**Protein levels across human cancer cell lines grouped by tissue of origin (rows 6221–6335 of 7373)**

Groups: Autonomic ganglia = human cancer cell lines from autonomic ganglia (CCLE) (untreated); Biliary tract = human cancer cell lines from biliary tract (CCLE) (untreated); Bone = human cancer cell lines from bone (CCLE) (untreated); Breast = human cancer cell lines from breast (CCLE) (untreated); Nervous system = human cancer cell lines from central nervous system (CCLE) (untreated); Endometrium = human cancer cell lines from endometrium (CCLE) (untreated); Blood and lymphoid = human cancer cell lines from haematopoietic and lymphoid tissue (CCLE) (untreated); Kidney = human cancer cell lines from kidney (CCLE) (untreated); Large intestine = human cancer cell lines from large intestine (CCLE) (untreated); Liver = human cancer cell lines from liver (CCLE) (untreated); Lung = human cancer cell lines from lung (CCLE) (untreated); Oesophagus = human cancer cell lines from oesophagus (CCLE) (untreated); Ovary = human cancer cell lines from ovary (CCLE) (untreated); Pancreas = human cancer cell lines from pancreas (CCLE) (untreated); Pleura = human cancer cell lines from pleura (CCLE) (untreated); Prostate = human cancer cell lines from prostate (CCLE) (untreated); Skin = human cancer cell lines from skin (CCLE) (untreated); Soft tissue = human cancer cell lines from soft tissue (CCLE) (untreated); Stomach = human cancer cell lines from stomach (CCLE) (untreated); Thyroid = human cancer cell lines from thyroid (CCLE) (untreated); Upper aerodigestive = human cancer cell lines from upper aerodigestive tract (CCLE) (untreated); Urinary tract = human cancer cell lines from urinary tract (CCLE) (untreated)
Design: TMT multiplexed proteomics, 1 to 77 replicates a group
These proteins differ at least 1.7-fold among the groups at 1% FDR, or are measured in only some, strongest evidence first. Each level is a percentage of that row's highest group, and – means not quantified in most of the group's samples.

gene name	protein	Autonomic ganglia	Biliary tract	Bone	Breast	Nervous system	Endometrium	Blood and lymphoid	Kidney	Large intestine	Liver	Lung	Oesophagus	Ovary	Pancreas	Pleura	Prostate	Skin	Soft tissue	Stomach	Thyroid	Upper aerodigestive	Urinary tract
MSMO1	Methylsterol monooxygenase 1	100	32	51	46	54	46	27	51	31	48	44	42	52	38	46	54	32	50	29	29	96	49
TEX2	Testis-expressed protein 2	75	89	66	98	84	63	55	44	62	62	64	61	74	68	92	100	87	71	63	79	87	78
RSL1D1	Ribosomal L1 domain-containing protein 1	45	82	49	54	50	67	47	55	61	68	58	58	65	58	100	48	61	71	65	84	82	47
GPX1	Glutathione peroxidase 1	43	46	43	49	78	82	99	74	75	37	63	59	76	67	39	94	100	39	82	95	38	57
DDX24	ATP-dependent RNA helicase DDX24	82	95	64	65	61	60	74	46	78	66	67	60	88	70	79	49	85	61	74	86	100	65
KIF1A	Kinesin-like protein KIF1A	64	86	93	82	89	82	57	82	70	80	80	72	74	79	74	94	72	100	60	39	62	61
DDOST	Dolichyl-diphosphooligosaccharide--protein glycosyltransferase 48 kDa subunit	43	64	59	70	82	65	42	62	65	79	64	56	66	66	66	55	62	78	69	100	66	70
REEP4	Receptor expression-enhancing protein 4	–	48	56	73	81	67	50	63	57	57	60	88	70	66	60	50	66	58	85	100	85	69
PLSCR3	Phospholipid scramblase 3	–	92	48	47	96	70	39	69	46	–	52	57	62	56	58	–	43	62	72	–	100	73
GSTZ1	Maleylacetoacetate isomerase	46	100	46	68	53	56	44	44	70	41	54	58	47	53	44	94	60	81	66	66	50	35
PDK1	[Pyruvate dehydrogenase (acetyl-transferring)] kinase isozyme 1, mitochondrial	47	66	42	54	71	83	92	71	62	88	71	47	55	45	65	100	89	67	59	61	60	63
TRABD	TraB domain-containing protein	32	76	66	51	53	48	68	67	57	62	58	64	66	65	61	56	81	61	54	51	100	56
BCAS3	BCAS3 microtubule associated cell migration factor	56	–	45	54	66	70	56	73	48	44	58	39	39	49	100	53	64	56	45	64	44	42
GTF3C4	General transcription factor 3C polypeptide 4	66	100	72	70	66	75	54	63	64	76	70	82	79	68	64	61	65	89	74	74	82	66
EEF1A2	Elongation factor 1-alpha 2	93	38	52	78	66	50	71	84	60	62	70	61	56	55	77	100	65	61	55	75	48	59
DDX19A	ATP-dependent RNA helicase DDX19A	100	48	46	63	62	59	79	64	54	59	57	43	48	37	83	47	66	64	50	75	43	46
ZMYM1	Zinc finger MYM-type protein 1	94	–	76	63	89	75	51	51	71	79	73	81	85	82	61	64	71	100	66	–	100	75
ACAD9	Complex I assembly factor ACAD9, mitochondrial	37	85	47	62	70	60	45	63	72	64	57	64	72	79	73	48	59	64	69	100	80	73
COX11	Cytochrome c oxidase assembly protein COX11, mitochondrial	72	–	81	44	68	100	42	44	51	72	61	54	45	50	47	60	51	60	51	66	51	54
FLYWCH1	FLYWCH-type zinc finger-containing protein 1	56	100	69	65	89	64	46	38	59	72	68	84	78	63	57	–	75	63	58	95	62	75
GMPPA	Mannose-1-phosphate guanylyltransferase regulatory subunit alpha	62	48	72	93	83	70	90	99	85	76	73	59	83	72	98	91	100	81	79	94	48	79
ITGB7	Integrin beta-7	–	70	95	–	–	68	–	–	–	–	–	–	–	–	100	–	–	55	–	–	–	–
SEC13	Protein SEC13 homolog	72	100	76	86	64	64	92	85	65	68	67	71	63	64	68	75	67	76	66	73	57	64
CLTA	Clathrin light chain A	89	52	78	52	69	59	87	100	59	67	62	53	59	67	66	60	67	55	49	48	45	57
ERCC6	DNA excision repair protein ERCC-6	–	58	56	63	55	68	60	40	64	66	57	98	66	65	43	65	57	51	67	59	100	68
ATF6	Cyclic AMP-dependent transcription factor ATF-6 alpha	–	68	68	54	68	85	45	52	50	50	53	63	68	68	57	54	67	88	52	56	56	100
C11orf68	UPF0696 protein C11orf68	58	33	53	52	60	33	59	78	44	42	48	34	42	58	100	61	53	38	46	94	46	38
SLC25A4	ADP/ATP translocase 1	80	65	56	58	72	74	52	53	57	66	73	58	90	64	74	79	100	60	59	51	71	61
COMMD10	COMM domain-containing protein 10	88	44	63	63	76	68	74	87	56	58	68	50	67	61	100	51	79	47	67	83	51	57
MBTPS2	Membrane-bound transcription factor site-2 protease	63	–	53	58	73	52	39	–	41	–	57	46	45	60	94	62	66	66	52	100	58	54
TBC1D15	TBC1 domain family member 15	45	33	63	61	54	46	75	74	68	55	58	45	62	45	100	56	65	48	59	87	45	49
SIRT7	NAD-dependent protein deacetylase sirtuin-7	71	–	–	55	–	–	–	70	74	–	66	69	–	–	–	34	44	48	55	–	100	59
ZFP36L1	mRNA decay activator protein ZFP36L1	38	58	48	52	52	77	33	100	52	42	49	48	46	53	81	39	37	90	61	44	48	56
MSH3	DNA mismatch repair protein Msh3	41	70	49	65	75	46	60	56	74	67	63	57	72	71	100	42	61	55	71	84	56	65
MFN2	Mitofusin-2	53	100	59	61	82	56	47	60	62	73	68	68	79	70	82	56	65	63	60	79	89	63
SUPT7L	STAGA complex 65 subunit gamma	80	75	100	66	71	93	60	68	70	84	74	89	69	83	78	75	72	75	66	56	78	73
PRR12	Proline-rich protein 12	84	63	100	72	45	65	65	52	58	65	66	79	60	62	43	94	59	56	61	43	62	71
AGO4	Protein argonaute-4	42	74	50	79	84	59	71	80	80	68	73	64	69	75	79	68	66	75	100	95	68	71
C1orf198	Uncharacterized protein C1orf198	58	91	79	100	59	74	77	73	74	66	62	88	76	64	45	72	77	53	88	28	53	60
ZZEF1	Zinc finger ZZ-type and EF-hand domain-containing protein 1	50	78	54	78	90	70	86	100	93	66	74	55	66	58	97	70	86	72	58	83	57	65
PPP2R5D	Serine/threonine-protein phosphatase 2A 56 kDa regulatory subunit delta isoform	40	90	44	65	61	45	53	57	55	55	55	41	50	46	55	44	58	55	65	100	40	40
FKBP2	Peptidyl-prolyl cis-trans isomerase FKBP2	95	30	68	67	73	66	73	54	61	70	71	71	91	92	43	100	60	53	73	45	76	84
ETF1	Eukaryotic peptide chain release factor subunit 1	78	57	59	69	57	56	71	69	63	59	62	47	66	50	100	48	66	72	70	93	39	51
CCSAP	Centriole, cilia and spindle-associated protein	–	–	–	–	–	–	–	–	–	–	–	–	–	–	36	–	–	–	100	58	–	–
MTNAP1	Mitochondrial nucleoid-associated protein 1	100	–	75	56	54	58	67	49	43	57	60	43	55	49	42	59	51	59	40	43	44	53
KLC1	Kinesin light chain 1	100	43	59	62	61	57	74	48	59	50	64	52	53	47	75	61	74	84	52	70	43	64
ZNF91	Zinc finger protein 91	–	–	40	50	39	–	100	39	65	72	53	35	46	–	58	69	48	45	–	28	–	–
NAGPA	N-acetylglucosamine-1-phosphodiester alpha-N-acetylglucosaminidase	49	100	37	42	76	43	47	48	45	55	50	41	40	49	52	46	63	39	49	42	52	50
PRPS2	Ribose-phosphate pyrophosphokinase 2	58	85	54	66	53	68	77	79	68	49	67	51	56	47	94	63	67	57	59	100	42	56
HCFC2	Host cell factor 2	78	65	82	58	95	58	48	60	46	57	63	68	60	67	76	79	64	70	56	100	72	72
EIF2S2	Eukaryotic translation initiation factor 2 subunit 2	51	64	48	61	59	41	64	59	62	61	60	55	55	58	83	42	62	55	67	100	55	56
CDC5L	Cell division cycle 5-like protein	93	69	100	71	63	99	73	57	61	74	76	95	80	77	59	80	62	69	67	73	94	87
INPP4A	Inositol polyphosphate-4-phosphatase type I A	32	37	33	44	43	40	57	47	44	41	45	31	40	32	100	33	44	45	40	46	30	39
TMEM135	Transmembrane protein 135	42	–	46	55	60	63	59	58	95	82	68	65	99	100	64	64	87	65	68	57	54	53
POLR1B	DNA-directed RNA polymerase I subunit RPA2	53	100	62	51	67	62	54	58	67	68	66	72	65	70	73	53	78	70	75	55	70	51
APIP	Methylthioribulose-1-phosphate dehydratase	67	36	53	58	63	47	100	66	61	57	51	43	48	60	71	60	67	63	63	77	47	62
HAT1	Histone acetyltransferase type B catalytic subunit	48	62	76	74	65	63	100	69	65	71	65	65	73	53	41	58	68	89	65	61	53	76
EEFSEC	Selenocysteine-specific elongation factor	66	97	66	74	67	56	99	62	100	75	73	77	67	65	72	51	71	72	78	98	58	74
ABHD4	(Lyso)-N-acylphosphatidylethanolamine lipase	–	99	47	47	49	38	49	62	–	79	65	64	39	50	100	71	49	56	57	67	62	39
NAT10	RNA cytidine acetyltransferase	36	62	50	50	56	57	50	50	68	68	55	75	61	69	91	47	54	59	70	62	100	53
EXOSC6	Exosome complex component MTR3	93	50	100	57	54	82	95	51	68	69	69	85	70	63	59	76	63	73	67	62	85	76
LANCL1	Glutathione S-transferase LANCL1	60	68	57	52	64	55	55	64	59	48	59	40	41	50	82	52	66	69	59	100	43	37
FDX1	Adrenodoxin, mitochondrial	34	81	100	46	47	79	53	43	56	71	70	66	68	73	69	81	71	59	54	40	68	89
CACUL1	CDK2-associated and cullin domain-containing protein 1	94	72	71	67	71	85	57	87	69	63	67	89	69	86	72	57	63	66	77	52	100	79
SNRPA	U1 small nuclear ribonucleoprotein A	96	83	100	74	65	87	75	56	64	69	73	71	73	70	61	65	61	74	67	66	81	81
ABCF1	ATP-binding cassette sub-family F member 1	74	79	64	89	86	50	100	70	73	83	76	63	69	61	80	61	84	83	91	79	60	66
PITX1	Pituitary homeobox 1	–	–	100	–	46	48	62	–	73	49	51	44	–	54	35	53	–	53	66	57	70	42
SFXN1	Sideroflexin-1	97	29	91	71	78	84	66	71	72	72	84	80	88	100	88	72	71	75	75	56	67	65
PDP2	[Pyruvate dehydrogenase [acetyl-transferring]]-phosphatase 2, mitochondrial	–	100	55	–	54	90	59	46	73	70	67	70	55	45	53	72	55	86	37	51	54	58
DNTTIP2	Deoxynucleotidyltransferase terminal-interacting protein 2	86	73	93	71	52	97	79	62	79	83	82	100	82	82	93	88	75	93	67	52	93	85
NOP53	Ribosome biogenesis protein NOP53	44	50	78	59	62	88	52	91	63	89	68	100	74	64	74	50	89	72	60	67	89	70
MVK	Mevalonate kinase	100	38	33	56	39	35	52	52	41	45	38	38	31	37	63	48	41	40	37	31	42	51
LAMP1	Lysosome-associated membrane glycoprotein 1	83	55	56	61	65	55	40	53	49	44	48	54	44	66	100	46	57	45	70	41	70	78
NOCT	Nocturnin	100	84	60	54	48	71	49	88	41	54	58	46	66	37	68	44	71	54	77	39	56	70
FAM171A1	Protein FAM171A1	–	34	100	–	39	79	31	–	–	68	–	–	44	–	86	–	–	61	–	–	–	–
PRR5	Proline-rich protein 5	–	–	57	50	–	–	–	–	97	–	–	59	46	–	100	–	–	78	–	–	–	–
CDCA8	Borealin	71	38	98	81	70	89	86	49	71	72	87	100	91	78	36	55	64	77	75	61	99	72
NRDC	Nardilysin	64	46	92	83	77	48	82	80	57	75	73	63	74	53	76	72	77	100	73	93	49	69
CCDC51	Mitochondrial potassium channel	63	100	67	54	57	100	50	45	71	69	65	66	62	58	63	74	73	69	61	47	56	57
IGLL1	Immunoglobulin lambda-like polypeptide 1	37	100	–	–	–	–	–	–	–	–	–	–	–	–	92	–	–	–	–	59	–	–
INO80B	INO80 complex subunit B	–	49	78	60	58	79	88	51	76	78	69	100	79	78	46	79	69	74	70	54	89	77
C1orf43	Protein C1orf43	–	86	82	63	89	60	48	65	52	62	63	64	71	72	49	100	71	63	70	61	61	68
FAM53C	Protein FAM53C	38	–	63	–	33	–	100	–	–	–	–	–	–	–	47	–	–	43	–	71	–	–
RPL26	Large ribosomal subunit protein uL24	38	68	46	56	64	41	56	71	56	54	54	47	55	56	69	43	64	68	63	100	68	51
H2BC1	Histone H2B type 1-A	96	47	100	69	62	79	76	54	73	74	66	73	70	64	44	62	56	79	73	72	86	91
ARID4A	AT-rich interactive domain-containing protein 4A	48	86	100	68	47	100	72	59	76	70	76	79	77	77	54	76	68	75	77	57	93	71
SMG1	Serine/threonine-protein kinase SMG1	45	–	60	65	61	52	64	82	65	60	61	60	63	59	84	43	60	62	81	100	68	64
PIP4P1	Type 1 phosphatidylinositol 4,5-bisphosphate 4-phosphatase	79	100	63	66	79	53	45	52	65	71	66	62	66	77	94	60	77	64	77	76	84	62
PHF8	Histone lysine demethylase PHF8	48	85	61	79	60	96	100	65	93	83	77	85	79	65	73	83	71	64	89	64	90	62
EVC2	Limbin	–	64	58	73	60	57	100	68	69	–	68	70	66	48	69	42	67	73	73	61	53	–
MLLT6	Protein AF-17	84	62	55	67	51	86	91	59	90	67	66	69	58	100	49	86	62	59	68	40	69	91
UMPS	Uridine 5'-monophosphate synthase	92	91	97	73	55	73	100	77	99	62	77	77	73	70	86	52	82	81	89	81	59	69
XIAP	E3 ubiquitin-protein ligase XIAP	56	55	65	68	62	58	100	86	78	55	69	59	51	66	57	66	70	55	66	59	58	74
ZNF668	Zinc finger protein 668	–	61	94	68	51	65	98	69	71	79	70	73	73	71	52	75	65	100	81	–	71	76
PTAR1	Protein prenyltransferase alpha subunit repeat-containing protein 1	100	–	44	65	78	51	56	72	65	61	61	44	59	39	78	51	81	64	55	–	63	64
RHOT1	Mitochondrial Rho GTPase 1	45	100	59	57	81	53	44	65	58	59	61	54	50	67	73	62	62	57	57	79	65	56
RMDN2	Regulator of microtubule dynamics protein 2	–	–	40	42	66	40	29	45	48	49	53	45	53	50	74	55	53	37	48	100	49	36
OGFR	Opioid growth factor receptor	55	49	42	77	52	56	90	67	75	59	57	54	55	68	100	66	71	59	70	63	61	74
LONP2	Lon protease homolog 2, peroxisomal	100	97	86	83	86	73	43	64	69	70	66	67	71	69	89	57	68	63	68	69	85	69
ZNF574	Zinc finger protein 574	54	47	92	79	57	87	100	77	72	73	72	81	83	66	65	72	67	91	86	80	86	80
STXBP5	Syntaxin-binding protein 5	68	46	36	50	55	38	58	48	61	52	52	41	35	43	72	61	60	37	53	100	42	44
GPN3	GPN-loop GTPase 3	59	44	87	65	72	65	100	86	84	71	65	63	67	47	70	67	74	71	55	50	51	72
MAML1	Mastermind-like protein 1	72	33	77	70	54	90	90	71	84	60	61	100	81	70	52	54	60	70	79	43	64	69
RPL37A	Large ribosomal subunit protein eL43	40	70	55	66	69	43	62	89	65	67	65	55	63	68	91	51	77	82	82	100	70	66
NGDN	Neuroguidin	56	93	79	58	57	68	59	48	61	81	75	77	73	74	100	53	68	67	74	67	79	71
STUB1	E3 ubiquitin-protein ligase CHIP	100	39	39	58	50	55	41	59	48	37	46	51	50	45	58	54	59	53	45	34	42	43
PPP1R3A	Protein phosphatase 1 regulatory subunit 3A	78	–	–	–	–	–	–	–	–	–	–	–	–	–	31	–	–	–	–	100	–	–
ACTR10	Actin-related protein 10	68	77	48	69	76	56	71	100	68	63	66	47	66	61	90	64	72	79	65	78	63	64
SCRN2	Secernin-2	98	85	41	56	51	68	100	93	85	57	64	53	57	70	43	65	59	55	63	95	42	41
BZW1	eIF5-mimic protein 2	35	63	31	52	49	35	48	66	57	50	50	41	54	49	78	41	49	80	52	100	37	50
UTP4	U3 small nucleolar RNA-associated protein 4 homolog	41	79	43	47	43	63	46	47	54	61	54	63	54	56	100	41	50	58	48	61	59	47
TNK1	Non-receptor tyrosine-protein kinase TNK1	–	–	–	100	–	–	–	72	96	–	–	–	–	–	–	82	43	–	83	–	–	–
ERCC6L	DNA excision repair protein ERCC-6-like	63	32	64	66	62	54	100	65	66	57	66	64	68	47	55	87	65	62	67	76	51	68
VAV2	Guanine nucleotide exchange factor VAV2	42	61	32	70	62	38	57	90	61	65	47	50	55	53	70	49	44	54	59	100	56	44
N4BP2L2	NEDD4-binding protein 2-like 2	100	31	83	50	41	61	63	45	54	52	49	61	57	53	36	80	48	65	50	29	60	64